**Serum lipids from peripheral and hepatic portal vein blood of control, diet-fed and diabetic cynomolgus macaques**

Serum was prepared from two sites in aged male cynomolgus macaques: peripheral blood, and blood from the hepatic portal vein, which carries gut-derived nutrients to the liver. The animals were healthy chow-fed controls, prediabetic monkeys fed a high-fat high-sugar diet for about 15 months, or monkeys with spontaneous type 2 diabetes on chow. Lipids were measured by targeted negative-mode LC-MS/MS.

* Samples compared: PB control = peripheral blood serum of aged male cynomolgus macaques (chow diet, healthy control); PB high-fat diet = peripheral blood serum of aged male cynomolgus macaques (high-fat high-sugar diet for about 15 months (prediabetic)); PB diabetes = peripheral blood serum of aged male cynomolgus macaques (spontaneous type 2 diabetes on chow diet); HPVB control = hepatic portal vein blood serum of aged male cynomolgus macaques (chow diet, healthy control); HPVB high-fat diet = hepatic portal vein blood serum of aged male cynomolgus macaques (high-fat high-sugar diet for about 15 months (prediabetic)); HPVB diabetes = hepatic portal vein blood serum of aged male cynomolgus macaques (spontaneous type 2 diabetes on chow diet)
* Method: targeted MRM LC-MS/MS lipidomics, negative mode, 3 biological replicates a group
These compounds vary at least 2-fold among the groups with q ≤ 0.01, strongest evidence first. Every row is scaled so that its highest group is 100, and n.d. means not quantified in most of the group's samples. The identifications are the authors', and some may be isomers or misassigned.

name,PB control,PB high-fat diet,PB diabetes,HPVB control,HPVB high-fat diet,HPVB diabetes
PE 18:2/20:4,43,2,100,28,<1,80
PE 18:1/20:4,24,12,100,22,10,99
PE 18:3_18:1,42,10,100,30,4,74
PE 16:1_18:2,47,9,94,36,5,100
FA 20:1,10,100,84,7,37,48
PE 18:2/18:2,51,14,100,43,7,84
PE 18:0/18:3,65,8,83,52,10,100
FA 16:2,8,13,100,6,9,75
PE 16:0/20:5,65,13,100,74,5,72
PE 16:0/20:3,100,10,79,95,13,77
FA 22:5,12,26,100,8,10,55
PE 20:2_16:0,55,10,100,48,8,90
LPE 20:2,37,20,100,29,12,75
PE 20:4_18:0,53,21,97,55,19,100
PE 22:6/18:0,41,15,100,40,17,99
PS 18:1_20:4,49,23,100,40,26,97
PE 20:5_18:1,57,9,73,33,10,100
PC 18:2/20:2,23,17,100,28,17,89
PC 20:3_18:1,41,14,100,47,23,80
PC 18:2/20:3,56,22,100,62,12,78
PC 18:0/14:1,31,22,100,24,14,84
PC 18:0/20:2,97,17,93,100,16,82
PE 22:6/16:0,43,20,96,44,19,100
FA 4:0,25,49,100,21,48,89
FA 17:1,16,83,100,16,34,72
PS 18:1_22:6,33,28,92,31,21,100
PS 22:6_16:0,97,25,61,100,24,69
PS 18:0_18:1,39,100,41,59,84,37

Many phosphatidylethanolamine species, often carrying arachidonic or other polyunsaturated chains, are highest in diabetic serum at both sampling sites. The same species are lowest in the high-fat high-sugar group; for example, PE 18:2/20:4 falls to near zero in that group. The peripheral and portal samples come from the same animals, and overall lipid signal runs higher in diabetic serum, which fits diabetic dyslipidaemia.